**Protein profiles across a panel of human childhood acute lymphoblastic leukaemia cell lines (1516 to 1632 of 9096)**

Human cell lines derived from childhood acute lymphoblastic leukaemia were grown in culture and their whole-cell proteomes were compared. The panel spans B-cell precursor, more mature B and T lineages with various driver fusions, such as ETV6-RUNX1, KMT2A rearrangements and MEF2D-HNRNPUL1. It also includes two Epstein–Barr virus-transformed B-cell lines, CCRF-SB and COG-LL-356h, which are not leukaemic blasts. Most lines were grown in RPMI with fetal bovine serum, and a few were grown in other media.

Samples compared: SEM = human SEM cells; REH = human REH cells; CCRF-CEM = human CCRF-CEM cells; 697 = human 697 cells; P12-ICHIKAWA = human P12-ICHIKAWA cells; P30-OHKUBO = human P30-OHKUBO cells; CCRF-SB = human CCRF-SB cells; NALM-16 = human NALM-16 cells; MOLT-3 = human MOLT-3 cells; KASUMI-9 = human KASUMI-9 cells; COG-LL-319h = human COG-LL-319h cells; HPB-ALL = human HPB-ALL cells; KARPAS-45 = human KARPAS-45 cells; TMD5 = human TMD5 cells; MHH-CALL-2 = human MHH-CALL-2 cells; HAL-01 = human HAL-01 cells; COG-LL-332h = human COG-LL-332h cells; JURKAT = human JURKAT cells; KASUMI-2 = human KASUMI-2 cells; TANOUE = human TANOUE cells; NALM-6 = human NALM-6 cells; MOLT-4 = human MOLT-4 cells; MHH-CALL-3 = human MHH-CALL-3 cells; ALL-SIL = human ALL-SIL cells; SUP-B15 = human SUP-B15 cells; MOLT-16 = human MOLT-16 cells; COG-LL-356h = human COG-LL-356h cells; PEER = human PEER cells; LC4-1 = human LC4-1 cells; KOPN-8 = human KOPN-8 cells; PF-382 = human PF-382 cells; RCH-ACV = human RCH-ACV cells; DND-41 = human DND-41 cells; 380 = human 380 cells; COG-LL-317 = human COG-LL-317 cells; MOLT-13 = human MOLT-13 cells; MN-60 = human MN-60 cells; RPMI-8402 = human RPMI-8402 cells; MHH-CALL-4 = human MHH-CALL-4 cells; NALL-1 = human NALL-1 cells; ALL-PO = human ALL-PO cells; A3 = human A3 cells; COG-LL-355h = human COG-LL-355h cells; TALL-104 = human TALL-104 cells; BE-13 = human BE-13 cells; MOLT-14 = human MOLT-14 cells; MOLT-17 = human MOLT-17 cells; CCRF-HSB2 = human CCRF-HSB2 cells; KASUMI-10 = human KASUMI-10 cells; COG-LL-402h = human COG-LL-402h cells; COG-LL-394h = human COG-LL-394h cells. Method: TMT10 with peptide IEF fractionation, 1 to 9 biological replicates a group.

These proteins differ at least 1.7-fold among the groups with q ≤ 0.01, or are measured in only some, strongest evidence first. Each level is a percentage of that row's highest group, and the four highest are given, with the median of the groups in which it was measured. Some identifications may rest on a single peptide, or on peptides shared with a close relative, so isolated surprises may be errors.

| gene | protein name | levels |
| --- | --- | --- |
| BTG1 | Protein BTG1 | MHH-CALL-2 (100), COG-LL-356h (74), DND-41 (71), TALL-104 (68), median of 51 (40) |
| SLC1A4 | Neutral amino acid transporter A | KASUMI-10 (100), DND-41 (73), P12-ICHIKAWA (54), ALL-SIL (52), median of 51 (28) |
| MACROH2A2 | Core histone macro-H2A.2 | COG-LL-402h (100), COG-LL-317 (74), RCH-ACV (68), NALM-16 (58), median of 51 (7) |
| TMEM65 | Transmembrane protein 65 | ALL-PO (100), 697 (77), ALL-SIL (68), SEM (68), median of 51 (32) |
| PEBP1 | Phosphatidylethanolamine-binding protein 1 | COG-LL-394h (100), TMD5 (96), COG-LL-355h (95), MHH-CALL-2 (91), median of 51 (61) |
| BCL2L1 | Bcl-2-like protein 1 | DND-41 (100), COG-LL-332h (96), TALL-104 (80), ALL-SIL (74), median of 51 (42) |
| DUSP3 | Dual specificity protein phosphatase 3 | KASUMI-10 (100), COG-LL-394h (66), MHH-CALL-4 (45), NALM-6 (44), median of 51 (23) |
| AVEN | Cell death regulator Aven | MHH-CALL-2 (100), CCRF-SB (92), KOPN-8 (89), KASUMI-2 (86), median of 51 (62) |
| TSPOAP1 | Peripheral-type benzodiazepine receptor-associated protein 1 | SUP-B15 (100), MHH-CALL-4 (87), COG-LL-394h (87), REH (71), median of 51 (24) |
| OSTF1 | Osteoclast-stimulating factor 1 | TALL-104 (100), CCRF-CEM (62), KASUMI-10 (54), COG-LL-317 (47), median of 51 (29) |
| TIMP2 | Metalloproteinase inhibitor 2 | RPMI-8402 (100), MOLT-13 (80), P12-ICHIKAWA (59), TMD5 (55), median of 51 (24) |
| TRIM6-TRIM34 | TRIM6-TRIM34 readthrough | COG-LL-402h (100), MHH-CALL-3 (77), MN-60 (69), P30-OHKUBO (65), median of 51 (43) |
| CD180 | CD180 antigen | KASUMI-10 (100), P30-OHKUBO (71), COG-LL-355h (67), COG-LL-394h (63), median of 51 (13) |
| ST3GAL1 | ST3 beta-galactoside alpha-2,3-sialyltransferase 1 | SUP-B15 (100), TALL-104 (74), CCRF-HSB2 (50), MOLT-16 (44), median of 51 (25) |
| WNT16 | Wnt family member 16 | 697 (100), KASUMI-2 (69), RCH-ACV (64), COG-LL-319h (40), median of 46 (8) |
| DGKE | diacylglycerol kinase epsilon | ALL-PO (100), MOLT-3 (96), PF-382 (88), SEM (86), median of 51 (57) |
| DTWD2 | tRNA-uridine aminocarboxypropyltransferase 2 | A3 (100), CCRF-CEM (100), SUP-B15 (97), COG-LL-317 (90), median of 51 (46) |
| ABHD10 | Palmitoyl-protein thioesterase ABHD10, mitochondrial | COG-LL-355h (100), KASUMI-10 (78), MN-60 (66), BE-13 (63), median of 51 (47) |
| NOL4L | nucleolar protein 4 like | MOLT-14 (100), MOLT-13 (96), HPB-ALL (84), COG-LL-332h (83), median of 51 (54) |
| OFD1 | Centriole and centriolar satellite protein OFD1 | COG-LL-394h (100), COG-LL-319h (99), KASUMI-10 (97), TANOUE (96), median of 47 (66) |
| LPXN | Leupaxin | TALL-104 (100), COG-LL-317 (79), PEER (74), BE-13 (67), median of 51 (39) |
| RABGAP1L | Rab GTPase-activating protein 1-like | 697 (100), COG-LL-356h (33), P30-OHKUBO (29), TALL-104 (23), median of 51 (16) |
| GK5 | Glycerol kinase 5 | KARPAS-45 (100), BE-13 (65), P12-ICHIKAWA (60), CCRF-CEM (51), median of 51 (26) |
| HDAC4 | Histone deacetylase 4 | DND-41 (100), PF-382 (65), MOLT-3 (62), MOLT-4 (61), median of 51 (30) |
| IFTAP | Intraflagellar transport-associated protein | RPMI-8402 (100), PEER (57), LC4-1 (50), KASUMI-9 (45), median of 46 (12) |
| TDRKH | tudor and KH domain containing | DND-41 (100), COG-LL-317 (97), P12-ICHIKAWA (92), MOLT-3 (92), median of 51 (47) |
| IL6ST | interleukin 6 signal transducer | MHH-CALL-2 (100), TMD5 (95), SUP-B15 (94), COG-LL-402h (93), median of 51 (38) |
| MARCKSL1 | MARCKS-related protein | CCRF-HSB2 (100), KARPAS-45 (88), HPB-ALL (85), NALM-16 (83), median of 51 (59) |
| PLCB3 | 1-phosphatidylinositol 4,5-bisphosphate phosphodiesterase beta-3 | NALL-1 (100), RCH-ACV (77), SUP-B15 (72), 697 (63), median of 51 (45) |
| PIK3C2A | Phosphatidylinositol 4-phosphate 3-kinase C2 domain-containing subunit alpha | 697 (100), SEM (87), TANOUE (82), LC4-1 (80), median of 51 (53) |
| SETD6 | N-lysine methyltransferase SETD6 | CCRF-SB (100), LC4-1 (87), TANOUE (76), KASUMI-9 (75), median of 51 (30) |
| CNN3 | Calponin-3 | NALM-16 (100), COG-LL-402h (73), RCH-ACV (54), 697 (54), median of 51 (14) |
| HPGD | 15-hydroxyprostaglandin dehydrogenase [NAD(+)] | MOLT-16 (100), MOLT-17 (55), CCRF-CEM (22), COG-LL-317 (18), median of 51 (4) |
| MAP2K3 | Dual specificity mitogen-activated protein kinase kinase 3 | COG-LL-402h (100), MN-60 (100), MHH-CALL-3 (77), COG-LL-355h (73), median of 51 (48) |
| AHDC1 | Transcription factor Gibbin | REH (100), SUP-B15 (77), ALL-PO (73), COG-LL-355h (65), median of 51 (41) |
| MTHFS | 5-formyltetrahydrofolate cyclo-ligase | COG-LL-394h (100), MHH-CALL-2 (80), TALL-104 (74), NALM-16 (72), median of 51 (50) |
| PRNP | Major prion protein | CCRF-CEM (100), TALL-104 (61), KASUMI-10 (56), PEER (55), median of 51 (28) |
| HIC1 | Hypermethylated in cancer 1 protein | MHH-CALL-2 (100), TALL-104 (75), KOPN-8 (65), CCRF-HSB2 (54), median of 51 (15) |
| PITPNM1 | Membrane-associated phosphatidylinositol transfer protein 1 | TALL-104 (100), CCRF-HSB2 (89), COG-LL-355h (68), P12-ICHIKAWA (61), median of 51 (42) |
| JARID2 | Protein Jumonji | MOLT-13 (100), 697 (87), KASUMI-9 (76), COG-LL-332h (72), median of 51 (45) |
| RGS18 | Regulator of G-protein signaling 18 | TALL-104 (100), MOLT-13 (93), COG-LL-332h (86), DND-41 (73), median of 47 (7) |
| IFT56 | Intraflagellar transport protein 56 | MOLT-3 (100), MOLT-14 (99), MOLT-4 (97), PF-382 (80), median of 51 (57) |
| ECM1 | Extracellular matrix protein 1 | SUP-B15 (100), NALL-1 (57), COG-LL-394h (48), TMD5 (42), median of 51 (11) |
| TFCP2 | Alpha-globin transcription factor CP2 | DND-41 (100), MOLT-16 (95), HPB-ALL (91), MOLT-4 (84), median of 51 (64) |
| CYP2U1 | Cytochrome P450 2U1 | PF-382 (100), MOLT-13 (74), P12-ICHIKAWA (59), COG-LL-317 (46), median of 51 (24) |
| GNG2 | G protein subunit gamma 2 | TALL-104 (100), COG-LL-394h (96), PEER (77), MHH-CALL-4 (73), median of 51 (40) |
| CTSV | Cathepsin L2 | MOLT-17 (100), CCRF-HSB2 (39), NALM-6 (37), COG-LL-394h (37), median of 50 (11) |
| PLEKHG4B | Pleckstrin homology domain-containing family G member 4B | KASUMI-2 (100), 380 (96), RCH-ACV (84), MHH-CALL-4 (78), median of 51 (24) |
| HSD17B12 | Very-long-chain 3-oxoacyl-CoA reductase | SUP-B15 (100), KASUMI-9 (98), P30-OHKUBO (80), LC4-1 (76), median of 51 (49) |
| CDC42EP3 | CDC42 effector protein 3 | SEM (100), COG-LL-356h (79), SUP-B15 (75), TALL-104 (69), median of 51 (24) |
| OTUB1 | Ubiquitin thioesterase OTUB1 | BE-13 (100), MOLT-14 (99), CCRF-SB (97), MN-60 (96), median of 51 (79) |
| CABLES1 | CDK5 and ABL1 enzyme substrate 1 | BE-13 (100), TANOUE (95), TMD5 (88), PEER (74), median of 51 (26) |
| MMP14 | Matrix metalloproteinase-14 | TMD5 (100), SUP-B15 (70), SEM (49), KASUMI-10 (45), median of 51 (9) |
| FER | Tyrosine-protein kinase Fer | CCRF-HSB2 (100), MOLT-3 (93), KASUMI-2 (86), JURKAT (86), median of 51 (62) |
| IGF2BP2 | Insulin-like growth factor 2 mRNA-binding protein 2 | KASUMI-10 (100), KOPN-8 (76), TMD5 (72), NALM-16 (70), median of 51 (8) |
| ERO1B | ERO1-like protein beta | LC4-1 (100), SUP-B15 (77), KASUMI-2 (73), P30-OHKUBO (72), median of 51 (28) |
| TAPT1 | Transmembrane anterior posterior transformation protein 1 homolog | 380 (100), NALL-1 (93), REH (82), KOPN-8 (82), median of 51 (42) |
| PTPN13 | Tyrosine-protein phosphatase non-receptor type 13 | ALL-PO (100), CCRF-SB (74), SEM (69), ALL-SIL (54), median of 51 (18) |
| NECTIN1 | Nectin-1 | HPB-ALL (100), KOPN-8 (98), TMD5 (76), CCRF-CEM (75), median of 51 (29) |
| SIMC1 | SUMO-interacting motif-containing protein 1 | COG-LL-394h (100), REH (92), LC4-1 (91), 380 (90), median of 51 (66) |
| ATP11A | Phospholipid-transporting ATPase IH | KASUMI-10 (100), COG-LL-355h (94), MHH-CALL-4 (90), TALL-104 (90), median of 51 (56) |
| MTERF1 | mitochondrial transcription termination factor 1 | MHH-CALL-4 (100), LC4-1 (94), NALL-1 (92), SEM (85), median of 51 (65) |
| NUCB1 | Nucleobindin-1 | TALL-104 (100), NALL-1 (98), COG-LL-356h (96), CCRF-SB (94), median of 51 (44) |
| TNIP2 | TNFAIP3-interacting protein 2 | TALL-104 (100), CCRF-SB (62), KASUMI-10 (49), COG-LL-356h (49), median of 51 (27) |
| FAM135A | Protein FAM135A | SEM (100), 380 (84), KASUMI-10 (63), REH (63), median of 51 (46) |
| TAF4B | Transcription initiation factor TFIID subunit 4B | NALM-6 (100), NALL-1 (96), KARPAS-45 (93), SEM (85), median of 51 (55) |
| KIF3B | Kinesin-like protein KIF3B | CCRF-SB (100), COG-LL-356h (86), TALL-104 (71), JURKAT (62), median of 51 (38) |
| ARPC2 | Actin-related protein 2/3 complex subunit 2 | TALL-104 (100), CCRF-SB (63), COG-LL-356h (60), COG-LL-394h (58), median of 51 (39) |
| HELZ2 | helicase with zinc finger 2 | TALL-104 (100), COG-LL-356h (96), CCRF-SB (87), KOPN-8 (61), median of 51 (23) |
| SERINC5 | Serine incorporator 5 | COG-LL-355h (100), MN-60 (85), 697 (79), COG-LL-332h (74), median of 51 (39) |
| MB21D2 | Nucleotidyltransferase MB21D2 | TALL-104 (100), CCRF-SB (90), COG-LL-356h (65), COG-LL-332h (52), median of 50 (10) |
| SGK3 | Serine/threonine-protein kinase Sgk3 | COG-LL-394h (100), COG-LL-355h (86), KASUMI-10 (68), MHH-CALL-3 (58), median of 51 (38) |
| KCNK5 | Potassium channel subfamily K member 5 | BE-13 (100), CCRF-HSB2 (92), RPMI-8402 (88), P12-ICHIKAWA (66), median of 47 (13) |
| AC134669.1 | novel protein | SEM (100), HPB-ALL (84), TALL-104 (79), COG-LL-317 (70), median of 51 (24) |
| NMRAL1 | NmrA-like family domain-containing protein 1 | MOLT-14 (100), MOLT-3 (95), COG-LL-317 (93), MOLT-4 (91), median of 51 (50) |
| PSMB5 | Proteasome subunit beta type-5 | A3 (100), TANOUE (88), MN-60 (78), JURKAT (78), median of 51 (46) |
| IKBIP | Inhibitor of nuclear factor kappa-B kinase-interacting protein | SEM (100), KASUMI-10 (77), KASUMI-2 (76), CCRF-SB (73), median of 51 (37) |
| ZC3HAV1L | Zinc finger CCCH-type antiviral protein 1-like | SEM (100), P12-ICHIKAWA (82), DND-41 (74), ALL-SIL (58), median of 51 (34) |
| KAT2B | Histone acetyltransferase KAT2B | TALL-104 (100), CCRF-HSB2 (49), ALL-SIL (45), COG-LL-319h (43), median of 51 (26) |
| HS6ST2 | Heparan-sulfate 6-O-sulfotransferase 2 | SEM (100), RCH-ACV (65), HAL-01 (57), KASUMI-2 (57), median of 50 (13) |
| STK32C | Serine/threonine-protein kinase 32C | HAL-01 (100), P30-OHKUBO (96), LC4-1 (73), CCRF-HSB2 (63), median of 47 (17) |
| SUN2 | SUN domain-containing protein 2 | TALL-104 (100), KASUMI-10 (78), MHH-CALL-4 (77), COG-LL-355h (74), median of 51 (41) |
| PRPF40B | pre-mRNA processing factor 40 homolog B | NALM-16 (100), TALL-104 (93), COG-LL-332h (74), COG-LL-402h (69), median of 51 (41) |
| CAPNS1 | Calpain small subunit 1 | TALL-104 (100), MHH-CALL-3 (52), COG-LL-402h (51), CCRF-HSB2 (51), median of 51 (38) |
| NKD2 | Protein naked cuticle homolog 2 | PEER (100), CCRF-HSB2 (81), CCRF-CEM (77), KOPN-8 (75), median of 51 (36) |
| AGRN | Agrin | SUP-B15 (100), CCRF-SB (48), COG-LL-356h (46), KARPAS-45 (38), median of 51 (11) |
| RAB9A | Ras-related protein Rab-9A | CCRF-SB (100), COG-LL-356h (90), KASUMI-10 (64), MHH-CALL-3 (61), median of 51 (37) |
| ABLIM1 | Actin-binding LIM protein 1 | A3 (100), MN-60 (85), MOLT-16 (79), HAL-01 (76), median of 51 (32) |
| FGD3 | FYVE, RhoGEF and PH domain-containing protein 3 | COG-LL-394h (100), COG-LL-355h (86), KASUMI-10 (78), COG-LL-319h (75), median of 51 (49) |
| CTSO | Cathepsin O | COG-LL-355h (100), COG-LL-394h (93), TMD5 (85), COG-LL-402h (75), median of 51 (30) |
| KIF21B | Kinesin-like protein KIF21B | TALL-104 (100), COG-LL-317 (95), MOLT-16 (90), MOLT-17 (85), median of 51 (46) |
| DTD1 | D-aminoacyl-tRNA deacylase 1 | CCRF-CEM (100), SEM (99), CCRF-SB (72), HPB-ALL (71), median of 51 (21) |
| NPL | N-acetylneuraminate lyase | MN-60 (100), 697 (82), NALM-6 (77), TALL-104 (66), median of 51 (23) |
| ZNF296 | Zinc finger protein 296 | MHH-CALL-4 (100), TANOUE (87), COG-LL-402h (79), NALL-1 (76), median of 51 (40) |
| POR | NADPH--cytochrome P450 reductase | HPB-ALL (100), SEM (58), CCRF-SB (47), TANOUE (47), median of 51 (33) |
| C4orf33 | UPF0462 protein C4orf33 | PEER (100), BE-13 (78), CCRF-SB (74), MHH-CALL-4 (73), median of 51 (35) |
| DOCK9 | dedicator of cytokinesis 9 | MOLT-17 (100), P12-ICHIKAWA (93), TALL-104 (90), COG-LL-317 (84), median of 51 (32) |
| IL4I1 | L-amino-acid oxidase | CCRF-SB (100), COG-LL-356h (91), COG-LL-402h (25), LC4-1 (22), median of 51 (7) |
| MYO7B | myosin VIIB | DND-41 (100), A3 (93), RPMI-8402 (80), JURKAT (72), median of 49 (10) |
| RAB39B | Ras-related protein Rab-39B | DND-41 (100), MOLT-14 (98), MN-60 (98), MOLT-13 (96), median of 51 (60) |
| LAMP3 | lysosomal associated membrane protein 3 | MOLT-13 (100), COG-LL-356h (74), CCRF-SB (58), P12-ICHIKAWA (45), median of 46 (7) |
| VRK2 | Serine/threonine-protein kinase VRK2 | CCRF-SB (100), COG-LL-356h (92), COG-LL-402h (79), COG-LL-319h (72), median of 51 (44) |
| PTMS | Parathymosin | CCRF-HSB2 (100), SUP-B15 (64), TALL-104 (61), CCRF-SB (60), median of 51 (19) |
| RASAL2 | Ras GTPase-activating protein nGAP | SEM (100), SUP-B15 (97), KASUMI-2 (64), 697 (37), median of 50 (17) |
| NIPSNAP3A | Protein NipSnap homolog 3A | COG-LL-394h (100), KASUMI-10 (86), SUP-B15 (85), MHH-CALL-4 (84), median of 51 (40) |
| ITM2A | Integral membrane protein 2A | BE-13 (100), CCRF-CEM (69), COG-LL-317 (69), MOLT-16 (67), median of 51 (9) |
| ARR3 | Arrestin-C | NALL-1 (100), TALL-104 (95), COG-LL-394h (74), ALL-PO (69), median of 43 (22) |
| CLN5 | CLN5 intracellular trafficking protein | COG-LL-355h (100), TALL-104 (62), BE-13 (48), PEER (47), median of 51 (31) |
| ATM | Serine-protein kinase ATM | MHH-CALL-4 (100), MHH-CALL-2 (82), MN-60 (81), KASUMI-10 (70), median of 51 (40) |
| TUSC3 | Dolichyl-diphosphooligosaccharide--protein glycosyltransferase subunit TUSC3 | COG-LL-332h (100), MOLT-4 (89), PF-382 (82), P12-ICHIKAWA (82), median of 48 (15) |
| AKAP13 | A-kinase anchor protein 13 | COG-LL-394h (100), TALL-104 (98), MN-60 (91), COG-LL-356h (85), median of 51 (50) |
| CYBB | NADPH oxidase 2 | 380 (100), COG-LL-394h (83), NALL-1 (80), COG-LL-356h (63), median of 51 (7) |
| DPP7 | Dipeptidyl peptidase 2 | COG-LL-394h (100), COG-LL-355h (85), TALL-104 (69), TMD5 (60), median of 51 (25) |
| S100B | Protein S100-B | KASUMI-10 (100), TALL-104 (36), ALL-PO (31), MOLT-13 (29), median of 45 (5) |
| RALB | Ras-related protein Ral-B | COG-LL-355h (100), TALL-104 (94), KOPN-8 (93), COG-LL-356h (93), median of 51 (39) |
| STAP2 | Signal-transducing adaptor protein 2 | SUP-B15 (100), CCRF-SB (69), COG-LL-356h (67), HAL-01 (49), median of 51 (20) |
| PCGF2 | Polycomb group RING finger protein 2 | ALL-SIL (100), REH (97), PEER (95), COG-LL-402h (94), median of 51 (45) |